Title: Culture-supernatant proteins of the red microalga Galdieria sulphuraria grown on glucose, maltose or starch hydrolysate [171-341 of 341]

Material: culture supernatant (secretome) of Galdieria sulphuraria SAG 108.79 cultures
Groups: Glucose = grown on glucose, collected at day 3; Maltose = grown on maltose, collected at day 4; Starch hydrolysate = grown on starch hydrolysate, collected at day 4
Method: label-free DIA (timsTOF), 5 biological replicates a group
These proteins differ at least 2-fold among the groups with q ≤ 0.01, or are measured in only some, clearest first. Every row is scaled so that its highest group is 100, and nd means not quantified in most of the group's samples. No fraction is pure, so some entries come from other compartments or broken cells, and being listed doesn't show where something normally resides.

Gasu_36870 (3-oxo-5-alpha-steroid 4-dehydrogenase 1)  Glucose = nd, Maltose = 100, Starch hydrolysate = 43
Gasu_49680 (Clathrin light chain)  Glucose = 44, Maltose = 100, Starch hydrolysate = 74
Gasu_55260 (Phosphatidylethanolamine-binding family protein)  Glucose = 33, Maltose = 100, Starch hydrolysate = 68
Gasu_12320 (Peptidyl-prolyl cis-trans isomerase)  Glucose = 63, Maltose = 100, Starch hydrolysate = 41
Gasu_05950 (Probable ATP-dependent transporter ycf16)  Glucose = 100, Maltose = 57, Starch hydrolysate = 33
Gasu_63700 (Fructose-bisphosphate aldolase)  Glucose = 47, Maltose = 72, Starch hydrolysate = 100
Gasu_07580 (Sarcosine dimethylglycine methyltransferase)  Glucose = 34, Maltose = 85, Starch hydrolysate = 100
lhcr5 (Light-harvesting protein)  Glucose = 84, Maltose = 100, Starch hydrolysate = 38
Gasu_30220 (VPS37 C-terminal domain-containing protein)  Glucose = 35, Maltose = 22, Starch hydrolysate = 100
Gasu_51770 (cysteine desulfurase)  Glucose = 100, Maltose = 43, Starch hydrolysate = 47
Gasu_57700 (peptidylprolyl isomerase)  Glucose = 41, Maltose = 91, Starch hydrolysate = 100
Gasu_02170 (Salt tolerance protein 5-like protein)  Glucose = 48, Maltose = 100, Starch hydrolysate = 45
Gasu_38080 (Serine-type endopeptidase)  Glucose = 100, Maltose = 76, Starch hydrolysate = 46
Gasu_53020 (Uncharacterized protein)  Glucose = 50, Maltose = 100, Starch hydrolysate = 69
Gasu_04150 (Beta-amylase)  Glucose = 100, Maltose = 58, Starch hydrolysate = 42
Gasu_32650 (Folylpolyglutamate synthase)  Glucose = 100, Maltose = 87, Starch hydrolysate = 42
Gasu_31460 (Selenium-binding protein)  Glucose = 46, Maltose = 100, Starch hydrolysate = 70
Gasu_06180 (Small ribosomal subunit protein uS5)  Glucose = 48, Maltose = 37, Starch hydrolysate = 100
Gasu_24070 (Malic enzyme)  Glucose = 100, Maltose = 53, Starch hydrolysate = 43
Gasu_59270 (Trp repressor binding protein)  Glucose = 46, Maltose = 65, Starch hydrolysate = 100
Gasu_38230 (Guanine nucleotide exchange family protein)  Glucose = 42, Maltose = 81, Starch hydrolysate = 100
Gasu_45710 (ADP/ATP translocase)  Glucose = 51, Maltose = 43, Starch hydrolysate = 100
Gasu_24720 (40S ribosomal protein S4)  Glucose = 47, Maltose = 47, Starch hydrolysate = 100
Gasu_01790 (Long-chain-fatty-acid--CoA ligase)  Glucose = 56, Maltose = 37, Starch hydrolysate = 100
Gasu_36510 (40S ribosomal protein S3)  Glucose = 48, Maltose = 50, Starch hydrolysate = 100
Gasu_11930 (RNA helicase)  Glucose = 68, Maltose = 41, Starch hydrolysate = 100
Gasu_00100 (Small nuclear ribonucleoprotein Sm D2)  Glucose = 40, Maltose = 100, Starch hydrolysate = 42
Gasu_37160 (Potassium channel beta subunit)  Glucose = 43, Maltose = 63, Starch hydrolysate = 100
lhcr4 (Light-harvesting protein)  Glucose = 100, Maltose = 61, Starch hydrolysate = 39
Gasu_46450 (UDP-glucuronate decarboxylase)  Glucose = 46, Maltose = 41, Starch hydrolysate = 100
Gasu_63510 (deoxyhypusine synthase)  Glucose = 100, Maltose = 55, Starch hydrolysate = 44
Gasu_01500 (Vacuolar protein-sorting-associated protein 36)  Glucose = 100, Maltose = nd, Starch hydrolysate = 33
apcE (Phycobiliprotein ApcE)  Glucose = 100, Maltose = 45, Starch hydrolysate = 45
Gasu_44420 (50S ribosomal protein L12, chloroplastic)  Glucose = 81, Maltose = 100, Starch hydrolysate = 43
Gasu_58490 ((S)-2-hydroxy-acid oxidase)  Glucose = 40, Maltose = 53, Starch hydrolysate = 100
Gasu_45870 (Ubiquinone/menaquinone biosynthesis methyltransferase)  Glucose = 39, Maltose = 77, Starch hydrolysate = 100
Gasu_24500 (Mitochondrial import inner membrane translocase subunit)  Glucose = 46, Maltose = 100, Starch hydrolysate = 47
Gasu_17370 (Eukaryotic translation initiation factor 5A)  Glucose = 45, Maltose = 100, Starch hydrolysate = 74
rps17 (Small ribosomal subunit protein uS17c)  Glucose = 100, Maltose = 77, Starch hydrolysate = 44
Gasu_54730 (Bifunctional aspartyl-tRNA(Asn) / glutamyl-tRNA (Gln) amidotransferase subunit A)  Glucose = 100, Maltose = 39, Starch hydrolysate = 49
Gasu_53490 (ATP-dependent Clp protease adaptor protein ClpS)  Glucose = 100, Maltose = 70, Starch hydrolysate = 43
Gasu_37270 (Eukaryotic translation initiation factor 2A)  Glucose = 46, Maltose = 100, Starch hydrolysate = 85
Gasu_11780 (Uncharacterized protein)  Glucose = 100, Maltose = 64, Starch hydrolysate = 47
Gasu_55210 (BAR domain-containing protein)  Glucose = 48, Maltose = 100, Starch hydrolysate = 37
Gasu_07700 (Putative acetate transporter)  Glucose = 42, Maltose = 100, Starch hydrolysate = 71
Gasu_35500 (VHS domain-containing protein)  Glucose = 47, Maltose = 90, Starch hydrolysate = 100
Gasu_06940 (60S ribosomal protein L23Ae)  Glucose = 49, Maltose = 100, Starch hydrolysate = 69
Gasu_31730 (Phosphatidylinositol transfer protein)  Glucose = 100, Maltose = 39, Starch hydrolysate = 50
Gasu_35130 (60S ribosomal protein L13e)  Glucose = 46, Maltose = 100, Starch hydrolysate = 64
Gasu_57970 (Alcohol dehydrogenase)  Glucose = 100, Maltose = 64, Starch hydrolysate = 44
Gasu_40800 (L-iditol 2-dehydrogenase)  Glucose = 39, Maltose = 58, Starch hydrolysate = 100
Gasu_28460 (Myo-inositol 2-dehydrogenase)  Glucose = 42, Maltose = 60, Starch hydrolysate = 100
Gasu_35970 (Exosome complex component RRP4)  Glucose = 32, Maltose = 75, Starch hydrolysate = 100
Gasu_22270 (Eukaryotic translation initiation factor 3 subunit C)  Glucose = 100, Maltose = 39, Starch hydrolysate = 53
Gasu_46580 (protein disulfide-isomerase)  Glucose = 46, Maltose = 100, Starch hydrolysate = 52
Gasu_48600 (Periplasmic alpha-amylase-like protein)  Glucose = 46, Maltose = 100, Starch hydrolysate = 30
Gasu_07910 (Adenosylhomocysteinase)  Glucose = 46, Maltose = 59, Starch hydrolysate = 100
Gasu_32030 (Uncharacterized protein)  Glucose = 48, Maltose = 82, Starch hydrolysate = 100
Gasu_45060 (Thioredoxin 1)  Glucose = 100, Maltose = 76, Starch hydrolysate = 45
Gasu_05830 (Isoamylase)  Glucose = 100, Maltose = 48, Starch hydrolysate = 56
Gasu_50740 (DnaJ homolog subfamily C member 19)  Glucose = 100, Maltose = 70, Starch hydrolysate = 40
Gasu_60110 (Thylakoid protein)  Glucose = 100, Maltose = 62, Starch hydrolysate = 40
Gasu_23160 (Peroxiredoxin (Alkyl hydroperoxide reductase subunit C))  Glucose = 100, Maltose = 99, Starch hydrolysate = 47
Gasu_43800 (Epidermal growth factor receptor substrate 15)  Glucose = 48, Maltose = 44, Starch hydrolysate = 100
Gasu_24380 (Pre-mRNA-processing factor 8)  Glucose = 94, Maltose = 100, Starch hydrolysate = 35
Gasu_15820 (non-specific serine/threonine protein kinase)  Glucose = 45, Maltose = 37, Starch hydrolysate = 100
Gasu_26320 (Alpha-1,4 glucan phosphorylase)  Glucose = 52, Maltose = 40, Starch hydrolysate = 100
Gasu_31510 (Band 7 family protein isoform 1)  Glucose = 42, Maltose = 66, Starch hydrolysate = 100
Gasu_58190 (UDP-glucose 6-dehydrogenase)  Glucose = 45, Maltose = 32, Starch hydrolysate = 100
Gasu_30780 (Argininosuccinate synthase)  Glucose = 50, Maltose = 39, Starch hydrolysate = 100
Gasu_49700 (50S ribosomal protein L2, chloroplastic)  Glucose = 100, Maltose = 60, Starch hydrolysate = 46
Gasu_11810 (Rab family, other)  Glucose = 40, Maltose = 45, Starch hydrolysate = 100
Gasu_24530 (G2/mitotic-specific cyclin 1/2)  Glucose = 98, Maltose = 100, Starch hydrolysate = 34
Gasu_58930 (Molecular chaperone DnaK)  Glucose = 100, Maltose = 46, Starch hydrolysate = 54
Gasu_50730 (U4/U6 small nuclear ribonucleoprotein SNU13)  Glucose = 48, Maltose = 100, Starch hydrolysate = 51
Gasu_28660 (Mitochondrial ribosomal protein L27)  Glucose = 100, Maltose = 54, Starch hydrolysate = 46
Gasu_55030 (Serine-type peptidase (DEGP1))  Glucose = 100, Maltose = 41, Starch hydrolysate = 47
Gasu_54250 (NADPH2 dehydrogenase-like protein)  Glucose = 83, Maltose = 30, Starch hydrolysate = 100
Gasu_60660 (5-oxopent-3-end-1,2,5-tricarboxylate decarboxylase)  Glucose = 46, Maltose = 100, Starch hydrolysate = 70
Gasu_40720 (Cytochrome c-553)  Glucose = 94, Maltose = 100, Starch hydrolysate = 50
Gasu_42960 (RRM domain-containing protein)  Glucose = 60, Maltose = 100, Starch hydrolysate = 46
Gasu_20060 (Thiopurine S-methyltransferase)  Glucose = 49, Maltose = 100, Starch hydrolysate = 49
Gasu_58110 (U1 small nuclear ribonucleoprotein 70kDa)  Glucose = 100, Maltose = 88, Starch hydrolysate = 43
psbU (Photosystem II 12 kDa extrinsic protein)  Glucose = 97, Maltose = 100, Starch hydrolysate = 48
Gasu_10960 (Alpha,alpha-trehalose-phosphate synthase (UDP-forming) isoform 1)  Glucose = 55, Maltose = 38, Starch hydrolysate = 100
Gasu_43370 (RNA-binding protein)  Glucose = 100, Maltose = 65, Starch hydrolysate = 46
Gasu_40200 (Large ribosomal subunit protein uL11m)  Glucose = 62, Maltose = 100, Starch hydrolysate = 42
Gasu_20900 (Pyrophosphate--fructose 6-phosphate 1-phosphotransferase)  Glucose = 44, Maltose = 67, Starch hydrolysate = 100
Gasu_42620 (V-type proton ATPase subunit F)  Glucose = 75, Maltose = 100, Starch hydrolysate = 36
Gasu_21020 (Large ribosomal subunit protein mL43)  Glucose = 100, Maltose = 75, Starch hydrolysate = 44
Gasu_32790 (Epidermal growth factor receptor substrate 15)  Glucose = 47, Maltose = 56, Starch hydrolysate = 100
Gasu_48990 (COX assembly mitochondrial protein)  Glucose = 85, Maltose = 100, Starch hydrolysate = 49
Gasu_00670 (NADH dehydrogenase (Ubiquinone) 1 alpha subcomplex 8 isoform 2)  Glucose = 56, Maltose = 100, Starch hydrolysate = 41
Gasu_61490 (Clathrin assembly protein AP180 isoform 2)  Glucose = 44, Maltose = 45, Starch hydrolysate = 100
Gasu_60070 (Fatty acid hydroxylase)  Glucose = 100, Maltose = 78, Starch hydrolysate = 39
Gasu_13120 (Succinate dehydrogenase [ubiquinone] flavoprotein subunit, mitochondrial)  Glucose = 100, Maltose = 49, Starch hydrolysate = 63
psaA (Photosystem I P700 chlorophyll a apoprotein A1)  Glucose = 51, Maltose = 38, Starch hydrolysate = 100
Gasu_57820 (S-adenosylmethionine synthase)  Glucose = 72, Maltose = 49, Starch hydrolysate = 100
Gasu_34920 (5-methyltetrahydropteroyltriglutamate--homocysteine S-methyltransferase)  Glucose = 59, Maltose = 41, Starch hydrolysate = 100
Gasu_23300 (AAA-type ATPase)  Glucose = 48, Maltose = 50, Starch hydrolysate = 100
Gasu_38940 (Isovaleryl-CoA dehydrogenase, mitochondrial)  Glucose = 47, Maltose = 100, Starch hydrolysate = 76
Gasu_13580 (Thioredoxin)  Glucose = 92, Maltose = 100, Starch hydrolysate = 47
Gasu_01110 (Phospholipid-transporting ATPase)  Glucose = 86, Maltose = 47, Starch hydrolysate = 100
Gasu_07860 (Uncharacterized protein)  Glucose = 48, Maltose = 100, Starch hydrolysate = 49
Gasu_36010 (Propionyl-CoA carboxylase alpha chain)  Glucose = 100, Maltose = 44, Starch hydrolysate = 62
Gasu_15770 (6-phosphogluconate dehydrogenase, decarboxylating)  Glucose = 49, Maltose = 46, Starch hydrolysate = 100
Gasu_38760 (Rab family, other)  Glucose = 46, Maltose = 38, Starch hydrolysate = 100
Gasu_26270 (U6 snRNA-associated Sm-like protein LSm6 isoform 1)  Glucose = 75, Maltose = 100, Starch hydrolysate = 50
psaC (Photosystem I iron-sulfur center)  Glucose = 83, Maltose = 100, Starch hydrolysate = 47
Gasu_58830 (DNA replication licensing factor MCM5)  Glucose = 100, Maltose = 48, Starch hydrolysate = 47
argB (Acetylglutamate kinase)  Glucose = 100, Maltose = 45, Starch hydrolysate = 42
Gasu_17830 (Protochlorophyllide reductase)  Glucose = 100, Maltose = 45, Starch hydrolysate = 58
Gasu_46470 (Exocyst complex component Sec3 PIP2-binding N-terminal domain-containing protein)  Glucose = 100, Maltose = 48, Starch hydrolysate = 47
Gasu_07680 (DNA replication licensing factor MCM4)  Glucose = 100, Maltose = 58, Starch hydrolysate = 44
Gasu_45460 (Tryptophan--tRNA ligase, cytoplasmic)  Glucose = 82, Maltose = 45, Starch hydrolysate = 100
Gasu_15790 (Uncharacterized protein)  Glucose = 45, Maltose = 100, Starch hydrolysate = 75
Gasu_18860 (Aldo/keto reductase)  Glucose = 62, Maltose = 46, Starch hydrolysate = 100
Gasu_00520 (Oxidoreductase family protein)  Glucose = 100, Maltose = 48, Starch hydrolysate = 66
Gasu_49690 (60S ribosomal protein L44e)  Glucose = 100, Maltose = 49, Starch hydrolysate = 56
Gasu_39320 (AAA-type ATPase)  Glucose = 61, Maltose = 46, Starch hydrolysate = 100
Gasu_15950 (DNA damage-binding protein 1 isoform 2)  Glucose = 100, Maltose = 52, Starch hydrolysate = 49
Gasu_49350 (Small GTP-binding protein of Ras family)  Glucose = 68, Maltose = 100, Starch hydrolysate = 48
Gasu_40370 (Small ribosomal subunit protein uS3c)  Glucose = 100, Maltose = 46, Starch hydrolysate = 48
Gasu_37250 (60S ribosomal protein L38e)  Glucose = 57, Maltose = 100, Starch hydrolysate = 49
Gasu_55490 (Adenylosuccinate synthetase)  Glucose = 75, Maltose = 45, Starch hydrolysate = 100
Prx04 (Peroxidase)  Glucose = 100, Maltose = 98, Starch hydrolysate = 49
Gasu_53650 (Alpha-1,4 glucan phosphorylase)  Glucose = 54, Maltose = 40, Starch hydrolysate = 100
Gasu_21670 (Acyl-coenzyme A oxidase)  Glucose = nd, Maltose = 38, Starch hydrolysate = 100
rps7 (Ribosomal protein S7)  Glucose = 75, Maltose = 100, Starch hydrolysate = 47
Gasu_04360 (RNA helicase)  Glucose = 75, Maltose = 39, Starch hydrolysate = 100
Gasu_21530 (Trafficking protein particle complex subunit)  Glucose = 49, Maltose = 100, Starch hydrolysate = 98
Gasu_25120 (X-Pro dipeptidase)  Glucose = 100, Maltose = 48, Starch hydrolysate = 92
Gasu_05530 (Ammonium transporter)  Glucose = 100, Maltose = 50, Starch hydrolysate = 59
Gasu_03400 (Aspartyl protease)  Glucose = nd, Maltose = 100, Starch hydrolysate = 41
Gasu_46560 (COP-coated vesicle membrane protein p24)  Glucose = 100, Maltose = 48, Starch hydrolysate = 57
Gasu_15570 (D-3-phosphoglycerate dehydrogenase)  Glucose = 67, Maltose = 50, Starch hydrolysate = 100
Gasu_31180 (T-complex protein 1 subunit)  Glucose = 50, Maltose = 46, Starch hydrolysate = 100
Gasu_13240 (Molecular chaperone DnaJ)  Glucose = 100, Maltose = 46, Starch hydrolysate = 68
Gasu_29220 (Flap endonuclease 1)  Glucose = 100, Maltose = 42, Starch hydrolysate = 43
Gasu_30020 (Uncharacterized protein)  Glucose = 100, Maltose = 47, Starch hydrolysate = 68
Gasu_47280 (Alpha-L-arabinofuranosidase B)  Glucose = nd, Maltose = 100, Starch hydrolysate = 43
Gasu_00620 (fumarate hydratase)  Glucose = 100, Maltose = 50, Starch hydrolysate = 48
Gasu_37940 (AAA-type ATPase)  Glucose = 64, Maltose = 49, Starch hydrolysate = 100
Gasu_65890 (Sphingolipid delta-4 desaturase)  Glucose = nd, Maltose = 100, Starch hydrolysate = 47
Gasu_05470 (Pyridine nucleotide-disulfide oxidoreductase)  Glucose = 79, Maltose = 47, Starch hydrolysate = 100
Gasu_03050 (Bifunctional acetyl-CoA carboxylase/biotin carboxylase)  Glucose = 100, Maltose = 48, Starch hydrolysate = 47
Gasu_09130 ((S)-2-hydroxy-acid oxidase)  Glucose = 48, Maltose = 81, Starch hydrolysate = 100
Gasu_09510 (Thioredoxin domain-containing protein)  Glucose = 83, Maltose = 100, Starch hydrolysate = 50
Gasu_30070 (Uncharacterized protein)  Glucose = 60, Maltose = 100, Starch hydrolysate = 44
Gasu_55870 (Trehalose 6-phosphate phosphatase)  Glucose = 49, Maltose = 71, Starch hydrolysate = 100
Gasu_16140 (Leukotriene-A4 hydrolase)  Glucose = nd, Maltose = 100, Starch hydrolysate = 42
Gasu_06010 (Ribonuclease)  Glucose = 56, Maltose = 45, Starch hydrolysate = 100
Gasu_10360 (Uncharacterized protein)  Glucose = nd, Maltose = 100, Starch hydrolysate = 47
Gasu_00860 (UTP--glucose-1-phosphate uridylyltransferase)  Glucose = 53, Maltose = 50, Starch hydrolysate = 100
Gasu_23240 (Mitochondrial alternative oxidase)  Glucose = nd, Maltose = 36, Starch hydrolysate = 100
Gasu_21070 (Cystathionine beta-synthase)  Glucose = 54, Maltose = 48, Starch hydrolysate = 100
Gasu_49650 (Peroxisomal membrane protein PEX14)  Glucose = 50, Maltose = 100, Starch hydrolysate = 46
Gasu_31990 (tyrosine--tRNA ligase)  Glucose = 48, Maltose = 100, Starch hydrolysate = 83
Gasu_11390 (2-oxoglutarate reductase)  Glucose = 90, Maltose = 48, Starch hydrolysate = 100
Gasu_52550 (Methylenetetrahydrofolate reductase (NADPH))  Glucose = 81, Maltose = 48, Starch hydrolysate = 100
Gasu_39800 (AP-1 complex subunit mu isoform 2)  Glucose = nd, Maltose = 48, Starch hydrolysate = 100
Gasu_06380 (Uncharacterized protein)  Glucose = 62, Maltose = 100, Starch hydrolysate = 44
Gasu_20870 (Multifunctional methyltransferase subunit TRM112-like protein)  Glucose = 61, Maltose = 100, Starch hydrolysate = 49
Gasu_55340 (N-acetylgalactosaminide beta-1,3-galactosyltransferase)  Glucose = 72, Maltose = 100, Starch hydrolysate = 50
Gasu_17650 (Glycine C-acetyltransferase)  Glucose = 49, Maltose = 66, Starch hydrolysate = 100
Gasu_26370 (phosphoenolpyruvate carboxylase)  Glucose = 100, Maltose = 50, Starch hydrolysate = 49
Gasu_01430 (Rab family, other)  Glucose = 47, Maltose = 65, Starch hydrolysate = 100
Gasu_17280 (L-dopachrome isomerase)  Glucose = 86, Maltose = 100, Starch hydrolysate = 50
Gasu_04270 (26S proteasome regulatory subunit N8)  Glucose = 91, Maltose = 49, Starch hydrolysate = 100
Gasu_39480 (DEAD-box family RNA-dependent helicase)  Glucose = nd, Maltose = 66, Starch hydrolysate = 100
Gasu_32770 (MFS transporter, PHS family, inorganic phosphate transporter)  Glucose = 100, Maltose = nd, Starch hydrolysate = nd